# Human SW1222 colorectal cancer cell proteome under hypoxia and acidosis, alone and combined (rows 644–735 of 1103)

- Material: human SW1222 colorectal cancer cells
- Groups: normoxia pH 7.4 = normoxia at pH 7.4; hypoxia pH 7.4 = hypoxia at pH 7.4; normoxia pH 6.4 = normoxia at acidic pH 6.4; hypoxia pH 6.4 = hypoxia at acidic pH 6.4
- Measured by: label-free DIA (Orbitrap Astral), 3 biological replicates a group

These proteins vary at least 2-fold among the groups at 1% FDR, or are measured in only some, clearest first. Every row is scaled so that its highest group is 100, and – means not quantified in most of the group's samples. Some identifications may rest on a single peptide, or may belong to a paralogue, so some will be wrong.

- SURF2 Surfeit locus protein 2; normoxia pH 7.4 = 100, hypoxia pH 7.4 = 62, normoxia pH 6.4 = 61, hypoxia pH 6.4 = 35
- SERPINF1 Pigment epithelium-derived factor; normoxia pH 7.4 = 43, hypoxia pH 7.4 = 63, normoxia pH 6.4 = 58, hypoxia pH 6.4 = 100
- SEC11A Signal peptidase complex catalytic subunit SEC11A; normoxia pH 7.4 = 30, hypoxia pH 7.4 = 74, normoxia pH 6.4 = 50, hypoxia pH 6.4 = 100
- CPEB4 Cytoplasmic polyadenylation element-binding protein 4; normoxia pH 7.4 = 34, hypoxia pH 7.4 = 36, normoxia pH 6.4 = 37, hypoxia pH 6.4 = 100
- FAM162A Protein FAM162A; normoxia pH 7.4 = 46, hypoxia pH 7.4 = 89, normoxia pH 6.4 = 49, hypoxia pH 6.4 = 100
- CCDC86 Coiled-coil domain-containing protein 86; normoxia pH 7.4 = 99, hypoxia pH 7.4 = 54, normoxia pH 6.4 = 100, hypoxia pH 6.4 = 33
- TIMM17A Mitochondrial import inner membrane translocase subunit Tim17-A; normoxia pH 7.4 = 100, hypoxia pH 7.4 = 40, normoxia pH 6.4 = 81, hypoxia pH 6.4 = 30
- GAN Gigaxonin; normoxia pH 7.4 = 40, hypoxia pH 7.4 = 40, normoxia pH 6.4 = 46, hypoxia pH 6.4 = 100
- TRMT112 Multifunctional methyltransferase subunit TRM112-like protein; normoxia pH 7.4 = 100, hypoxia pH 7.4 = 61, normoxia pH 6.4 = 76, hypoxia pH 6.4 = 37
- DHPS Deoxyhypusine synthase; normoxia pH 7.4 = 60, hypoxia pH 7.4 = 46, normoxia pH 6.4 = 73, hypoxia pH 6.4 = 100
- DUSP11 RNA/RNP complex-1-interacting phosphatase; normoxia pH 7.4 = 100, hypoxia pH 7.4 = 65, normoxia pH 6.4 = 74, hypoxia pH 6.4 = 40
- GTF3A Transcription factor IIIA; normoxia pH 7.4 = 100, hypoxia pH 7.4 = 46, normoxia pH 6.4 = 53, hypoxia pH 6.4 = 36
- PGM1 Phosphoglucomutase-1; normoxia pH 7.4 = 38, hypoxia pH 7.4 = 100, normoxia pH 6.4 = 41, hypoxia pH 6.4 = 90
- XRCC3 DNA repair protein XRCC3; normoxia pH 7.4 = 100, hypoxia pH 7.4 = 85, normoxia pH 6.4 = 70, hypoxia pH 6.4 = 37
- ANKRD17 Ankyrin repeat domain-containing protein 17; normoxia pH 7.4 = 100, hypoxia pH 7.4 = 67, normoxia pH 6.4 = 84, hypoxia pH 6.4 = 45
- RPF1 Ribosome production factor 1; normoxia pH 7.4 = 100, hypoxia pH 7.4 = 73, normoxia pH 6.4 = 86, hypoxia pH 6.4 = 44
- ATL1 Atlastin-1; normoxia pH 7.4 = 44, hypoxia pH 7.4 = 100, normoxia pH 6.4 = 54, hypoxia pH 6.4 = 85
- SLC12A2 Solute carrier family 12 member 2; normoxia pH 7.4 = 56, hypoxia pH 7.4 = 100, normoxia pH 6.4 = 60, hypoxia pH 6.4 = 40
- HEBP2 Heme-binding protein 2; normoxia pH 7.4 = 39, hypoxia pH 7.4 = 82, normoxia pH 6.4 = 66, hypoxia pH 6.4 = 100
- PCM1 Pericentriolar material 1 protein; normoxia pH 7.4 = 100, hypoxia pH 7.4 = 85, normoxia pH 6.4 = 90, hypoxia pH 6.4 = 37
- ECE1 Endothelin-converting enzyme 1; normoxia pH 7.4 = 48, hypoxia pH 7.4 = 68, normoxia pH 6.4 = 52, hypoxia pH 6.4 = 100
- AK3 GTP:AMP phosphotransferase AK3, mitochondrial; normoxia pH 7.4 = 37, hypoxia pH 7.4 = 61, normoxia pH 6.4 = 48, hypoxia pH 6.4 = 100
- TEDC1 Tubulin epsilon and delta complex protein 1; normoxia pH 7.4 = 100, hypoxia pH 7.4 = 64, normoxia pH 6.4 = 90, hypoxia pH 6.4 = 41
- RAB5B Ras-related protein Rab-5B; normoxia pH 7.4 = 44, hypoxia pH 7.4 = 51, normoxia pH 6.4 = 59, hypoxia pH 6.4 = 100
- EPPK1 Epiplakin; normoxia pH 7.4 = 47, hypoxia pH 7.4 = 69, normoxia pH 6.4 = 68, hypoxia pH 6.4 = 100
- STARD7 StAR-related lipid transfer protein 7, mitochondrial; normoxia pH 7.4 = 100, hypoxia pH 7.4 = 70, normoxia pH 6.4 = 82, hypoxia pH 6.4 = 46
- SOX9 Transcription factor SOX-9; normoxia pH 7.4 = 100, hypoxia pH 7.4 = 98, normoxia pH 6.4 = 100, hypoxia pH 6.4 = 48
- RUNX1 Runt-related transcription factor 1; normoxia pH 7.4 = 97, hypoxia pH 7.4 = 51, normoxia pH 6.4 = 100, hypoxia pH 6.4 = 34
- KIF4A Chromosome-associated kinesin KIF4A; normoxia pH 7.4 = 100, hypoxia pH 7.4 = 74, normoxia pH 6.4 = 85, hypoxia pH 6.4 = 41
- PLCD1 1-phosphatidylinositol 4,5-bisphosphate phosphodiesterase delta-1; normoxia pH 7.4 = 41, hypoxia pH 7.4 = 50, normoxia pH 6.4 = 62, hypoxia pH 6.4 = 100
- KLHL11 Kelch-like protein 11; normoxia pH 7.4 = 98, hypoxia pH 7.4 = 73, normoxia pH 6.4 = 100, hypoxia pH 6.4 = 39
- B3GNT3 N-acetyllactosaminide beta-1,3-N-acetylglucosaminyltransferase 3; normoxia pH 7.4 = 53, hypoxia pH 7.4 = 100, normoxia pH 6.4 = 63, hypoxia pH 6.4 = 29
- UCK1 Uridine-cytidine kinase 1; normoxia pH 7.4 = 100, hypoxia pH 7.4 = 67, normoxia pH 6.4 = 93, hypoxia pH 6.4 = 45
- PLSCR3 Phospholipid scramblase 3; normoxia pH 7.4 = 38, hypoxia pH 7.4 = 46, normoxia pH 6.4 = 42, hypoxia pH 6.4 = 100
- RITA1 RBPJ-interacting and tubulin-associated protein 1; normoxia pH 7.4 = 100, hypoxia pH 7.4 = 45, normoxia pH 6.4 = 57, hypoxia pH 6.4 = 34
- ICAM2 Intercellular adhesion molecule 2; normoxia pH 7.4 = 49, hypoxia pH 7.4 = 100, normoxia pH 6.4 = 56, hypoxia pH 6.4 = 38
- RBL1 Retinoblastoma-like protein 1; normoxia pH 7.4 = 96, hypoxia pH 7.4 = 100, normoxia pH 6.4 = 94, hypoxia pH 6.4 = 41
- RAPGEFL1 Rap guanine nucleotide exchange factor-like 1; normoxia pH 7.4 = 45, hypoxia pH 7.4 = 44, normoxia pH 6.4 = 42, hypoxia pH 6.4 = 100
- POLQ DNA polymerase theta; normoxia pH 7.4 = 84, hypoxia pH 7.4 = 72, normoxia pH 6.4 = 100, hypoxia pH 6.4 = 35
- PWWP3A PWWP domain-containing DNA repair factor 3A; normoxia pH 7.4 = 85, hypoxia pH 7.4 = 71, normoxia pH 6.4 = 100, hypoxia pH 6.4 = 32
- PPRC1 Peroxisome proliferator-activated receptor gamma coactivator-related protein 1; normoxia pH 7.4 = 100, hypoxia pH 7.4 = 67, normoxia pH 6.4 = 66, hypoxia pH 6.4 = 33
- UGT1A6 UDP-glucuronosyltransferase 1A6; normoxia pH 7.4 = 38, hypoxia pH 7.4 = 73, normoxia pH 6.4 = 62, hypoxia pH 6.4 = 100
- RNF10 E3 ubiquitin-protein ligase RNF10; normoxia pH 7.4 = 52, hypoxia pH 7.4 = 39, normoxia pH 6.4 = 53, hypoxia pH 6.4 = 100
- ETS2 Protein C-ets-2; normoxia pH 7.4 = 95, hypoxia pH 7.4 = 85, normoxia pH 6.4 = 100, hypoxia pH 6.4 = 42
- GOLPH3L Golgi phosphoprotein 3-like; normoxia pH 7.4 = 41, hypoxia pH 7.4 = 71, normoxia pH 6.4 = 58, hypoxia pH 6.4 = 100
- MYC Myc proto-oncogene protein; normoxia pH 7.4 = 83, hypoxia pH 7.4 = 83, normoxia pH 6.4 = 100, hypoxia pH 6.4 = 35
- STAU2 Double-stranded RNA-binding protein Staufen homolog 2; normoxia pH 7.4 = 100, hypoxia pH 7.4 = 66, normoxia pH 6.4 = 73, hypoxia pH 6.4 = 40
- SLX4 Structure-specific endonuclease subunit SLX4; normoxia pH 7.4 = 100, hypoxia pH 7.4 = 68, normoxia pH 6.4 = 70, hypoxia pH 6.4 = 34
- DMRTA2 Doublesex- and mab-3-related transcription factor A2; normoxia pH 7.4 = 100, hypoxia pH 7.4 = 66, normoxia pH 6.4 = 52, hypoxia pH 6.4 = 31
- FBLN1 Fibulin-1; normoxia pH 7.4 = 40, hypoxia pH 7.4 = 69, normoxia pH 6.4 = 51, hypoxia pH 6.4 = 100
- RNF34 E3 ubiquitin-protein ligase RNF34; normoxia pH 7.4 = 100, hypoxia pH 7.4 = 71, normoxia pH 6.4 = 57, hypoxia pH 6.4 = 30
- NOL12 Nucleolar protein 12; normoxia pH 7.4 = 100, hypoxia pH 7.4 = 49, normoxia pH 6.4 = 55, hypoxia pH 6.4 = 32
- CTH Cystathionine gamma-lyase; normoxia pH 7.4 = 37, hypoxia pH 7.4 = 60, normoxia pH 6.4 = 44, hypoxia pH 6.4 = 100
- QPCTL Glutaminyl-peptide cyclotransferase-like protein; normoxia pH 7.4 = 35, hypoxia pH 7.4 = 53, normoxia pH 6.4 = 44, hypoxia pH 6.4 = 100
- SDE2 Splicing regulator SDE2; normoxia pH 7.4 = 100, hypoxia pH 7.4 = 38, normoxia pH 6.4 = 98, hypoxia pH 6.4 = 69
- MEX3D RNA-binding protein MEX3D; normoxia pH 7.4 = 100, hypoxia pH 7.4 = 71, normoxia pH 6.4 = 83, hypoxia pH 6.4 = 33
- ERN1 Serine/threonine-protein kinase/endoribonuclease IRE1; normoxia pH 7.4 = 35, hypoxia pH 7.4 = 45, normoxia pH 6.4 = 31, hypoxia pH 6.4 = 100
- HK1 Hexokinase-1; normoxia pH 7.4 = 40, hypoxia pH 7.4 = 67, normoxia pH 6.4 = 52, hypoxia pH 6.4 = 100
- COL3A1 Collagen alpha-1(III) chain; normoxia pH 7.4 = 39, hypoxia pH 7.4 = 70, normoxia pH 6.4 = 61, hypoxia pH 6.4 = 100
- TCF3 Transcription factor E2-alpha; normoxia pH 7.4 = 93, hypoxia pH 7.4 = 53, normoxia pH 6.4 = 100, hypoxia pH 6.4 = 31
- EPHA2 Ephrin type-A receptor 2; normoxia pH 7.4 = 39, hypoxia pH 7.4 = 32, normoxia pH 6.4 = 46, hypoxia pH 6.4 = 100
- FAM83D Protein FAM83D; normoxia pH 7.4 = 96, hypoxia pH 7.4 = 100, normoxia pH 6.4 = 73, hypoxia pH 6.4 = 43
- SULT2B1 Sulfotransferase 2B1; normoxia pH 7.4 = 34, hypoxia pH 7.4 = 61, normoxia pH 6.4 = 38, hypoxia pH 6.4 = 100
- TCF25 Ribosome quality control complex subunit TCF25; normoxia pH 7.4 = 100, hypoxia pH 7.4 = 83, normoxia pH 6.4 = 86, hypoxia pH 6.4 = 41
- TP53I11 Tumor protein p53-inducible protein 11; normoxia pH 7.4 = 39, hypoxia pH 7.4 = 64, normoxia pH 6.4 = 57, hypoxia pH 6.4 = 100
- CCDC97 Coiled-coil domain-containing protein 97; normoxia pH 7.4 = 100, hypoxia pH 7.4 = 53, normoxia pH 6.4 = 64, hypoxia pH 6.4 = 40
- NFKB2 Nuclear factor NF-kappa-B p100 subunit; normoxia pH 7.4 = 45, hypoxia pH 7.4 = 57, normoxia pH 6.4 = 60, hypoxia pH 6.4 = 100
- ISCA1 Iron-sulfur cluster assembly 1 homolog, mitochondrial; normoxia pH 7.4 = 100, hypoxia pH 7.4 = 69, normoxia pH 6.4 = 92, hypoxia pH 6.4 = 42
- SPOP Speckle-type POZ protein; normoxia pH 7.4 = 100, hypoxia pH 7.4 = 63, normoxia pH 6.4 = 74, hypoxia pH 6.4 = 37
- SLC11A2 Natural resistance-associated macrophage protein 2; normoxia pH 7.4 = 64, hypoxia pH 7.4 = 95, normoxia pH 6.4 = 45, hypoxia pH 6.4 = 100
- SERPINB5 Serpin B5; normoxia pH 7.4 = 35, hypoxia pH 7.4 = 49, normoxia pH 6.4 = 53, hypoxia pH 6.4 = 100
- RFX7 DNA-binding protein RFX7; normoxia pH 7.4 = 96, hypoxia pH 7.4 = 99, normoxia pH 6.4 = 100, hypoxia pH 6.4 = 37
- MND1 Meiotic nuclear division protein 1 homolog; normoxia pH 7.4 = 77, hypoxia pH 7.4 = 54, normoxia pH 6.4 = 100, hypoxia pH 6.4 = 35
- ANTXR2 Anthrax toxin receptor 2; normoxia pH 7.4 = 34, hypoxia pH 7.4 = 51, normoxia pH 6.4 = 63, hypoxia pH 6.4 = 100
- PARD6B Partitioning defective 6 homolog beta; normoxia pH 7.4 = 50, hypoxia pH 7.4 = 43, normoxia pH 6.4 = 59, hypoxia pH 6.4 = 100
- TOP1MT DNA topoisomerase I, mitochondrial; normoxia pH 7.4 = 100, hypoxia pH 7.4 = 70, normoxia pH 6.4 = 69, hypoxia pH 6.4 = 39
- MAP7D1 MAP7 domain-containing protein 1; normoxia pH 7.4 = 100, hypoxia pH 7.4 = 55, normoxia pH 6.4 = 73, hypoxia pH 6.4 = 35
- TCHP Trichoplein keratin filament-binding protein; normoxia pH 7.4 = 84, hypoxia pH 7.4 = 64, normoxia pH 6.4 = 100, hypoxia pH 6.4 = 38
- ACOX1 Peroxisomal acyl-coenzyme A oxidase 1; normoxia pH 7.4 = 47, hypoxia pH 7.4 = 100, normoxia pH 6.4 = 45, hypoxia pH 6.4 = 93
- CYP24A1 1,25-dihydroxyvitamin D(3) 24-hydroxylase, mitochondrial; normoxia pH 7.4 = 74, hypoxia pH 7.4 = 74, normoxia pH 6.4 = 100, hypoxia pH 6.4 = 38
- ADCY6 Adenylate cyclase type 6; normoxia pH 7.4 = 40, hypoxia pH 7.4 = 45, normoxia pH 6.4 = 45, hypoxia pH 6.4 = 100
- FERMT2 Fermitin family homolog 2; normoxia pH 7.4 = 38, hypoxia pH 7.4 = 37, normoxia pH 6.4 = 44, hypoxia pH 6.4 = 100
- CNBP CCHC-type zinc finger nucleic acid binding protein; normoxia pH 7.4 = 100, hypoxia pH 7.4 = 77, normoxia pH 6.4 = 64, hypoxia pH 6.4 = 34
- POSTN Periostin; normoxia pH 7.4 = 39, hypoxia pH 7.4 = 62, normoxia pH 6.4 = 64, hypoxia pH 6.4 = 100
- BARD1 BRCA1-associated RING domain protein 1; normoxia pH 7.4 = 97, hypoxia pH 7.4 = 100, normoxia pH 6.4 = 88, hypoxia pH 6.4 = 44
- RAB11FIP4 Rab11 family-interacting protein 4; normoxia pH 7.4 = 35, hypoxia pH 7.4 = 31, normoxia pH 6.4 = 58, hypoxia pH 6.4 = 100
- LZTS2 Leucine zipper putative tumor suppressor 2; normoxia pH 7.4 = 100, hypoxia pH 7.4 = 52, normoxia pH 6.4 = 87, hypoxia pH 6.4 = 31
- ATG3 Ubiquitin-like-conjugating enzyme ATG3; normoxia pH 7.4 = 100, hypoxia pH 7.4 = 41, normoxia pH 6.4 = 57, hypoxia pH 6.4 = 39
- SLC6A6 Sodium- and chloride-dependent taurine transporter; normoxia pH 7.4 = 56, hypoxia pH 7.4 = 100, normoxia pH 6.4 = 66, hypoxia pH 6.4 = 32
- AGRN Agrin; normoxia pH 7.4 = 53, hypoxia pH 7.4 = 74, normoxia pH 6.4 = 48, hypoxia pH 6.4 = 100
- GLUL Glutamine synthetase; normoxia pH 7.4 = 100, hypoxia pH 7.4 = 56, normoxia pH 6.4 = 95, hypoxia pH 6.4 = 33
- H6PD GDH/6PGL endoplasmic bifunctional protein; normoxia pH 7.4 = 45, hypoxia pH 7.4 = 75, normoxia pH 6.4 = 52, hypoxia pH 6.4 = 100